# Proteome of wild-type and gid4 deletion Candida albicans cells over a copper stress time course (1 to 163 of 326)

Candida albicans cells, either wild type or lacking GID4, were sampled before copper exposure and after 15 and 60 minutes of copper stress. GID4 encodes one of two interchangeable substrate receptors of the GID E3 ubiquitin ligase, which works with the E2 enzyme Ubc8 and marks target proteins for degradation. In this fungus, copper stress raises Gid4 levels, and cells lacking it grow and survive less well under copper.

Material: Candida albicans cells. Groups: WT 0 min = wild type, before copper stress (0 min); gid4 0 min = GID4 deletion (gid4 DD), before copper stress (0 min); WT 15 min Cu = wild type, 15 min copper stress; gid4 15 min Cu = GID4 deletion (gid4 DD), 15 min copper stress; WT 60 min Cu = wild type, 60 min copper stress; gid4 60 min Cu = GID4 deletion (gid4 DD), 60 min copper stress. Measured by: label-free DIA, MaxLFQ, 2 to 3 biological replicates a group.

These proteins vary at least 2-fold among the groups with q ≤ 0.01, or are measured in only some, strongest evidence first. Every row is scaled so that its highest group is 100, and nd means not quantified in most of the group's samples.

| symbol | accession | description | WT 0 min | gid4 0 min | WT 15 min Cu | gid4 15 min Cu | WT 60 min Cu | gid4 60 min Cu |
| --- | --- | --- | --- | --- | --- | --- | --- | --- |
| NUP | Q5AGW8 | Purine nucleoside permease | 17 | 5 | 57 | 35 | 100 | 66 |
| CRP1 | A0A1D8PEI4 | Crp1p | 9 | 6 | 100 | 89 | 92 | 80 |
| ATX1 | A0A1D8PTB8 | Copper metallochaperone | 9 | 11 | 97 | 90 | 100 | 84 |
| CAALFM_C406690CA | A0A1D8PMM0 | Proteasome maturation factor UMP1 | 11 | 92 | 16 | 90 | 13 | 100 |
| TYE7 | Q5AL36 | Carbohydrate metabolism regulator TYE7 | 90 | 100 | 18 | 8 | 22 | 13 |
| PHO84 | A0A1D8PF54 | Phosphate transporter | 74 | 100 | 30 | 37 | 11 | 18 |
| NAG3 | A0A1D8PQG0 | Major facilitator superfamily multidrug transporter NAG3 | 20 | 19 | 61 | 63 | 100 | 98 |
| RGI1 | Q59KG2 | Respiratory growth induced protein 1 | 100 | 72 | 4 | 23 | nd | nd |
| ASR1 | A0A1D8PEZ0 | Asr1p | 30 | 100 | 27 | 81 | 17 | 50 |
| SEO1 | A0A1D8PTA4 | Permease | 34 | 18 | 100 | 55 | 85 | 54 |
| MET15 | Q59US5 | Homocysteine/cysteine synthase | 30 | 32 | 52 | 50 | 100 | 85 |
| SHA3 | Q59VY9 | Serine/threonine protein kinase | 100 | 79 | 20 | 20 | 35 | 24 |
| CHA1 | A0A1D8PGA8 | L-serine ammonia-lyase | 93 | 17 | 87 | 26 | 100 | 34 |
| HIS1 | P46586 | ATP phosphoribosyltransferase | 99 | 36 | 96 | 34 | 100 | 36 |
| DUR1:2 | A0A1D8PDC6 | Urea amidolyase | 13 | nd | 57 | 38 | 100 | 99 |
| CAALFM_C206890CA | Q59Z55 | NADP-dependent oxidoreductase domain-containing protein | 27 | 54 | 45 | 76 | 63 | 100 |
| EBP1 | A0A1D8PPK1 | Probable NADPH dehydrogenase | 35 | 17 | 33 | 27 | 100 | 55 |
| FRE7 | A0A1D8PTG2 | Fre7p | 64 | 100 | 32 | 52 | 15 | 24 |
| PDR16 | A0A1D8PD50 | SEC14 homolog 3 | 33 | 40 | 65 | 70 | 100 | 96 |
| MEP1 | A0A1D8PJF2 | Ammonium transporter | 26 | 22 | 90 | 94 | 100 | 82 |
| QDR | Q5A6P6 | MFS antiporter QDR1 | 89 | 70 | 92 | 100 | 30 | 17 |
| TOM7 | A0A1D8PQY9 | Tom7p | 73 | 24 | 28 | 14 | 100 | 83 |
| CAALFM_C306750WA | A0A1D8PKK1 | Translocon subunit | 65 | 30 | 39 | 16 | 87 | 100 |
| CAN2 | Q59WU0 | Probable lysine/arginine permease CAN2 | nd | nd | 100 | 80 | 33 | 33 |
| ENA2 | Q5ABA1 | P-type Na(+) transporter | 81 | 100 | 63 | 78 | 27 | 37 |
| ALS2 | P0CU38 | Agglutinin-like protein 2 | 19 | 66 | 41 | 100 | 34 | 68 |
| BMT4 | Q5ABT8 | Beta-mannosyltransferase 4 | 30 | 40 | 37 | 53 | 75 | 100 |
| RPS27 | A0A1D8PTI7 | Small ribosomal subunit protein eS27 | 64 | 23 | 21 | 14 | 100 | 72 |
| IFE1 | A0A1D8PDC5 | Dehydrogenase | 34 | 73 | 43 | 83 | 59 | 100 |
| CAALFM_C103150CA | A0A1D8PCZ2 | DUF4112 domain-containing protein | nd | 67 | 62 | 100 | 23 | 55 |
| AAH1 | Q59ZB1 | Adenine deaminase | 62 | 34 | 100 | 51 | 81 | 37 |
| STF2 | A0A1D8PG09 | Stf2p | 39 | 55 | 68 | 100 | 14 | 44 |
| SMX4 | A0A1D8PTG5 | LSM complex subunit LSM3 | 95 | 47 | 45 | 24 | 100 | 94 |
| TPO3 | A0A1D8PEG8 | Spermine transporter | 33 | 24 | 56 | 48 | 86 | 100 |
| HFL2 | A0A1D8PLM5 | Negative cofactor 2 transcription regulator complex subunit | 39 | 28 | 22 | 27 | 100 | 72 |
| HIS3 | Q59LL5 | Imidazoleglycerol-phosphate dehydratase | 38 | 32 | 40 | 27 | 100 | 76 |
| GDH3 | A0A1D8PMH8 | Glutamate dehydrogenase | 35 | 35 | 65 | 65 | 98 | 100 |
| CAALFM_CR09140CA | A0A1D8PTW2 | Meiotic sister chromatid recombination protein 1 | 42 | 100 | 36 | 90 | 29 | 63 |
| CYC1 | P53698 | Cytochrome c | 100 | 100 | 67 | 66 | 49 | 39 |
| CAALFM_C307280CA | Q5ADS1 | ENTH domain-containing protein | 38 | 29 | 100 | 98 | 75 | 73 |
| GRE2 | A0A1D8PHQ6 | Gre2p | 41 | 100 | 41 | 86 | 41 | 91 |
| MET3 | Q9Y872 | Sulfate adenylyltransferase | 38 | 48 | 77 | 75 | 100 | 96 |
| PRC2 | A0A1D8PN69 | Carboxypeptidase | 53 | 100 | 48 | 81 | 34 | 66 |
| SOU1 | P87219 | Sorbose reductase SOU1 | 47 | 100 | 46 | 91 | 41 | 93 |
| CAALFM_C302620CA | A0A1D8PJH2 | Mitochondrial pyruvate carrier | 64 | 10 | 27 | 8 | 100 | 84 |
| DLD1 | A0A1D8PGR9 | D-lactate dehydrogenase (cytochrome) | 41 | 46 | 44 | 47 | 84 | 100 |
| FMA1 | A0A1D8PDA4 | Fma1p | 51 | 34 | 48 | 38 | 100 | 82 |
| CAALFM_C207200WA | Q59Z24 | DNA-directed RNA polymerase subunit | 93 | 100 | 36 | 46 | 39 | 34 |
| YMX6 | A0A1D8PQ66 | NADH:ubiquinone reductase (non-electrogenic) | 51 | 28 | 57 | 57 | 100 | 93 |
| GOR1 | A0A1D8PCW3 | Glyoxylate reductase | 53 | 41 | 100 | 76 | 75 | 59 |
| ACP1 | A0A1D8PDT0 | Acyl carrier protein | 92 | 48 | 49 | 24 | 100 | 95 |
| CYS3 | Q5A362 | cystathionine gamma-lyase | 60 | 39 | 59 | 44 | 100 | 65 |
| ASR2 | A0A1D8PTU7 | Asr2p | 38 | 100 | 41 | 90 | 37 | 75 |
| CAALFM_C403050CA | A0A1D8PLQ3 | Gly-Xaa carboxypeptidase | 47 | 45 | 59 | 59 | 88 | 100 |
| MET1 | A0A1D8PGS2 | Uroporphyrinogen-III C-methyltransferase | 40 | 42 | 100 | 91 | 81 | 72 |
| CAALFM_CR08400CA | Q5A357 | Small ribosomal subunit protein uS13m | 44 | 47 | 50 | 38 | 99 | 100 |
| RTA3 | A0A1D8PHN5 | Sphingoid long-chain base transporter RSB1 | nd | 43 | 38 | 53 | 95 | 100 |
| GCA2 | A0A1D8PEW1 | Glucoamylase 1 | 32 | 100 | 35 | 95 | 27 | 70 |
| RAD54 | Q5AKX3 | DNA-dependent ATPase | 84 | 39 | 100 | 42 | 70 | 33 |
| GLN3 | A0A1D8PNX9 | Nitrogen-responsive transcriptional regulator | 88 | 41 | 41 | 18 | 100 | 85 |
| CFL2 | A0A1D8PME3 | Cfl2p | 98 | 100 | 52 | 61 | 39 | 23 |
| ACP12 | Q5AHH7 | Acyl carrier protein | 88 | 36 | 46 | 23 | 100 | 88 |
| CAALFM_C503810CA | A0A1D8PNS4 | Uncharacterized protein | 20 | 16 | 100 | 67 | 40 | 36 |
| ATO2 | A0A1D8PJ42 | Ato2p | 68 | 100 | 40 | 48 | 37 | 45 |
| HEM3 | O94048 | Porphobilinogen deaminase | 49 | 100 | 45 | 91 | 51 | 96 |
| CCC2 | Q5AG51 | Cu(2+)-transporting P-type ATPase | 94 | 100 | 45 | 50 | 44 | 44 |
| CAALFM_C206630CA | A0A1D8PHQ3 | Antitoxin | 27 | 63 | 41 | 100 | 49 | 81 |
| CAALFM_C111200WA | A0A1D8PF42 | Uncharacterized protein | 44 | 100 | 47 | 98 | 38 | 71 |
| CAALFM_C303200CA | A0A1D8PJN7 | Glutaredoxin-like protein | 64 | 49 | 45 | 26 | 100 | 71 |
| RPL7A | A0A1D8PDL6 | Large ribosomal subunit protein uL30 | 53 | 32 | 43 | 36 | 100 | 85 |
| CAALFM_CR03430WA | A0A1D8PSF9 | V-type ATPase assembly factor PKR1 | 73 | 11 | 15 | nd | 100 | 72 |
| ATP14 | A0A1D8PHL7 | F1F0 ATP synthase subunit h | 73 | 42 | 47 | 31 | 100 | 88 |
| FMP45 | A0A1D8PR25 | Fmp45p | 35 | 100 | 33 | 94 | 30 | 57 |
| CSH1 | Q59QH2 | Csh1p | 55 | 100 | 54 | 96 | 46 | 73 |
| HHF1 | Q59VN4 | Histone H4 | 43 | 40 | 34 | 33 | 90 | 100 |
| CAALFM_C103870CA | A0A1D8PD58 | Globin domain-containing protein | 100 | 24 | 70 | 21 | 59 | 26 |
| CAALFM_C504470CA | Q5AK88 | RRM domain-containing protein | 52 | 100 | 43 | 81 | 34 | 58 |
| DPM3 | A0A1D8PLF1 | Dolichol-phosphate mannosyltransferase subunit 3 | 57 | 12 | 21 | nd | 100 | 80 |
| LSM5 | A0A1D8PFX4 | RNA-binding protein | 54 | 36 | 62 | 39 | 100 | 57 |
| CAALFM_C108350CA | A0A1D8PEB8 | Uncharacterized protein | nd | nd | nd | nd | 100 | 13 |
| NCB2 | Q5A0I6 | Negative cofactor 2 transcription regulator complex subunit | 67 | 43 | 49 | 29 | 100 | 83 |
| RPS16A | A0A1D8PCW6 | Small ribosomal subunit protein uS9 | 69 | 26 | 40 | 25 | 100 | 82 |
| CAALFM_C303440CA | A0A1D8PJQ4 | Major facilitator superfamily (MFS) profile domain-containing protein | 40 | 36 | 23 | 30 | 100 | 96 |
| RHD3 | Q5A5U4 | Cell wall protein RHD3 | 95 | 100 | 61 | 57 | 38 | 44 |
| HSP70 | P41797 | Heat shock protein HSP70 | 47 | 100 | 42 | 87 | 43 | 85 |
| RIM1 | Q5AA01 | Single-stranded DNA-binding protein | 57 | 42 | 32 | 34 | 100 | 81 |
| SNP3 | A0A1D8PSP7 | LSM complex subunit LSm2 | 45 | 48 | 57 | 58 | 100 | 100 |
| ATF1 | A0A1D8PJW9 | Atf1p | 100 | 52 | 79 | 44 | 84 | 52 |
| CRG1 | A0A1D8PSY8 | Crg1p | 53 | 38 | 100 | 87 | 91 | 69 |
| YHB1 | Q59MV9 | Flavohemoprotein | 73 | 34 | 100 | 71 | 76 | 61 |
| GAP4 | Q59WB3 | S-adenosylmethionine permease GAP4 | 67 | 100 | 50 | 70 | 46 | 58 |
| CAALFM_C600660CA | A0A1D8PPG2 | ADF-H domain-containing protein | 67 | 13 | 22 | 25 | 100 | 82 |
| CAALFM_C106840CA | A0A1D8PDY0 | Uncharacterized protein | 69 | 22 | 29 | 20 | 100 | 79 |
| STP4 | Q5AH87 | Transcriptional regulator STP4 | 53 | 45 | 100 | 73 | 45 | 29 |
| CAALFM_C209590CA | Q59YD1 | Mitochondrial thiamine pyrophosphate carrier 1 | 37 | 70 | 57 | 100 | 57 | 86 |
| SMD3 | Q59NQ6 | Small nuclear ribonucleoprotein Sm D3 | 42 | 26 | 31 | 24 | 100 | 76 |
| ENG1 | Q5AIR7 | Glucan endo-1,3-beta-D-glucosidase 1 | 93 | 100 | 74 | 80 | 43 | 53 |
| HSP21 | Q5AHH4 | Small heat shock protein 21 | 51 | 100 | 38 | 81 | 28 | 62 |
| RPL18 | A0A1D8PK43 | Large ribosomal subunit protein eL18 | 88 | 56 | 60 | 43 | 100 | 91 |
| CAALFM_C101930WA | A0A1D8PCL8 | AMP-activated protein kinase glycogen-binding domain-containing protein | 29 | 91 | 51 | 100 | 35 | 50 |
| STS1 | Q5APB6 | Tethering factor for nuclear proteasome STS1 | 37 | 47 | 84 | 100 | 37 | 35 |
| CAALFM_C303210WA | Q5AEE8 | Uncharacterized protein | 50 | 99 | 47 | 99 | 68 | 100 |
| GIS2 | Q59YJ9 | mRNA-binding translational activator | 100 | 96 | 60 | 55 | 53 | 35 |
| GPI15 | Q5A9D6 | Phosphatidylinositol N-acetylglucosaminyltransferase | nd | 38 | 100 | 79 | 41 | 42 |
| YPT7 | Q5AI78 | Ypt7p | 82 | 53 | 48 | 19 | 100 | 66 |
| RPL22B | A0A1D8PM41 | Large ribosomal subunit protein eL22 | 87 | 56 | 55 | 34 | 100 | 96 |
| MAC1 | Q5AFK0 | Metal-binding activator 1 | 100 | 88 | 67 | 63 | 39 | 45 |
| RPB4 | A0A1D8PH80 | DNA-directed RNA polymerase II subunit | 94 | 33 | 41 | 25 | 100 | 88 |
| LPG20 | A0A1D8PDE2 | Aldo-keto reductase superfamily protein | 40 | 69 | 66 | 95 | 72 | 100 |
| SUI1 | Q59LQ6 | Translation initiation factor eIF1 | 91 | 33 | 37 | 25 | 100 | 84 |
| SOD1 | A0A1D8PLJ3 | Superoxide dismutase [Cu-Zn] | 45 | 34 | 49 | 43 | 98 | 100 |
| CAALFM_C306550CA | A0A1D8PKI4 | TFIIH complex subunit | 40 | 31 | 33 | 30 | 100 | 66 |
| HGT1 | A0A1D8PCL1 | High-affinity glucose transporter 1 | 100 | 60 | 76 | 47 | 49 | 31 |
| GPH1 | A0A1D8PQQ3 | Alpha-1,4 glucan phosphorylase | 49 | 93 | 53 | 100 | 43 | 75 |
| CAALFM_C109320CA | A0A1D8PEK5 | RGS domain-containing protein | 76 | 50 | 100 | 57 | 87 | 48 |
| COX2 | Q9B8D8 | Cytochrome c oxidase subunit 2 | 84 | 33 | 48 | 28 | 100 | 93 |
| PDE1 | Q5AGE4 | 3'\5'-cyclic-nucleotide phosphodiesterase PDE1 | 26 | nd | nd | nd | 100 | 96 |
| RFT1 | Q5A6N8 | Man(5)GlcNAc(2)-PP-dolichol translocation protein RFT1 | nd | 36 | 25 | nd | 100 | 99 |
| CAALFM_C207630CA | Q59U89 | Ribosome maturation protein SDO1/SBDS N-terminal domain-containing protein | 48 | 100 | 55 | 100 | 42 | 73 |
| CAALFM_C207270WA | A0A1D8PHY8 | Flavin reductase like domain-containing protein | 100 | 55 | 76 | 38 | 76 | 53 |
| GIT3 | Q5A1L6 | Major glycerophosphoinositol permease GIT3 | 36 | 55 | 62 | 80 | 79 | 100 |
| DEF1 | G1UB67 | Transcriptional regulator DEF1 | 100 | 99 | 67 | 55 | 48 | 35 |
| RSA3 | Q59VF9 | Ribosome assembly protein 3 | 71 | 47 | 51 | 41 | 100 | 89 |
| RPS30 | A0A1D8PSK2 | Small ribosomal subunit protein eS30 | 77 | 43 | 56 | 30 | 100 | 90 |
| CAALFM_C402340WA | Q5AF37 | Uncharacterized protein | 36 | 94 | 52 | 89 | 58 | 100 |
| FRE10 | Q59PA1 | ferric-chelate reductase (NADPH) | 62 | 54 | 40 | 38 | 100 | 69 |
| IHD1 | Q5A8I8 | Induced during hyphae development protein 1 | 58 | 100 | 56 | 72 | 33 | 27 |
| CAALFM_C502580WA | Q5AGA8 | Uncharacterized protein | 26 | nd | nd | nd | 100 | 52 |
| CRD2 | A0A1D8PL78 | Crd2p | 100 | 100 | 57 | 65 | 38 | 51 |
| FCR1 | Q5ADM4 | Fcr1p | nd | 39 | 80 | 86 | 81 | 100 |
| CAALFM_C104360CA | A0A1D8PD97 | ATPase inhibitor, mitochondrial | 58 | 42 | 54 | 37 | 100 | 89 |
| CAALFM_C100630WA | Q5ABC8 | D-lactate dehydrogenase (cytochrome) | 42 | 44 | 43 | 58 | 88 | 100 |
| HNM1 | A0A1D8PGA9 | Hnm1p | 38 | 45 | 47 | 49 | 100 | 82 |
| CAALFM_C101040WA | Q5A942 | Peptide-methionine (R)-S-oxide reductase | 48 | 94 | 51 | 81 | 51 | 100 |
| CAALFM_C109520CA | Q5APE9 | Uncharacterized protein | 58 | 100 | 57 | 92 | 42 | 71 |
| GAL10 | A0A1D8PCN0 | Bifunctional protein GAL10 | 64 | 100 | 63 | 94 | 39 | 58 |
| CAALFM_CR02060WA | A0A1D8PS44 | Phosphomutase | 94 | 64 | 100 | 62 | 90 | 49 |
| ARG5:6 | A0A1D8PEI6 | Protein ARG5,6, mitochondrial | 47 | 47 | 77 | 67 | 100 | 80 |
| GPX2 | Q59WW8 | Glutathione peroxidase | 100 | 86 | 85 | 79 | 42 | 46 |
| RPL44 | A0A1D8PEV4 | Large ribosomal subunit protein eL42 | 100 | 89 | 67 | 63 | 47 | 46 |
| RPL82 | A0A1D8PF11 | Large ribosomal subunit protein eL8A | 40 | 35 | 38 | 29 | 100 | 76 |
| CAALFM_C703860WA | A0A1D8PRH0 | Proteinase B | 46 | 71 | 60 | 78 | 62 | 100 |
| HGT19 | Q5A7L9 | Hgt19p | 43 | 100 | 29 | 70 | 20 | 43 |
| ARA1 | A0A1D8PI24 | D-arabinose 1-dehydrogenase (NAD(P)(+)) | 49 | 82 | 60 | 100 | 52 | 78 |
| YPT53 | Q5A2B1 | Rab family GTPase | 100 | 74 | 41 | 43 | 47 | 44 |
| PRE1 | Q5AJZ5 | Proteasome subunit beta | 75 | 51 | 75 | 46 | 100 | 67 |
| HTA1 | Q59SU5 | Histone H2A.1 | 28 | nd | nd | nd | 100 | 52 |
| CAALFM_C307330WA | Q5ADT3 | NADP-dependent oxidoreductase domain-containing protein | 70 | 49 | 97 | 62 | 100 | 67 |
| CAALFM_CR01570WA | Q5A9C1 | peptidyl-tRNA hydrolase | 73 | 44 | 43 | 34 | 100 | 81 |
| FCY21 | A0A1D8PIH2 | Purine-cytosine permease | 58 | 46 | 83 | 78 | 100 | 93 |
| CAALFM_C209980WA | A0A1D8PIK6 | PI31 proteasome regulator C-terminal domain-containing protein | 64 | 100 | 64 | 86 | 49 | 63 |
| UBC15 | Q5A5R2 | Ubc15p | 63 | 35 | 39 | 24 | 91 | 100 |
| ALK2 | A0A1D8PRN7 | Alk2p | 58 | 100 | 90 | 100 | 34 | 70 |
| CPA2 | Q5A8A6 | Carbamoyl phosphate synthase arginine-specific large chain | 59 | 48 | 89 | 67 | 100 | 86 |
| CAALFM_C111580WA | Q59TT2 | DOPA-dioxygenase | 52 | 48 | 40 | 32 | 97 | 100 |
| OYE2 | A0A1D8PPM0 | Probable NADPH dehydrogenase | 56 | 41 | 68 | 62 | 100 | 83 |
| CAALFM_C303230CA | A0A1D8PJQ5 | Low-affinity methionine permease | 34 | 41 | 100 | 78 | 49 | nd |
| SNU13 | Q5ANL6 | 13 kDa ribonucleoprotein-associated protein | 100 | 52 | 57 | 38 | 96 | 89 |
| GAP5 | A0A1D8PMB1 | Amino-acid permease GAP5 | 60 | 43 | 56 | 48 | 100 | 91 |
| FRE30 | A0A1D8PTF8 | Fre30p | 100 | 94 | 31 | 43 | 42 | 38 |
| RIM8 | Q9UW13 | pH-response regulator protein palF/RIM8 | 45 | 51 | 60 | 68 | 100 | 93 |
| CAALFM_C700580CA | A0A1D8PQM3 | Phosphoribulokinase/uridine kinase domain-containing protein | 93 | 41 | 66 | 31 | 93 | 100 |
| GWT1 | Q873N2 | GPI-anchored wall transfer protein 1 | 100 | 57 | 54 | 35 | 88 | 87 |

The copper exporter CRP1 and the copper chaperone ATX1 rise sharply within 15 minutes of copper exposure in both strains, while the regulator TYE7 and the phosphate transporter PHO84 fall. The proteasome maturation factor UMP1 is consistently higher in the gid4 mutant, and HIS1 and CHA1 are consistently lower, at every time point including before copper. Differences present at baseline in a single deletion strain may partly reflect how the strain was built rather than loss of Gid4 alone.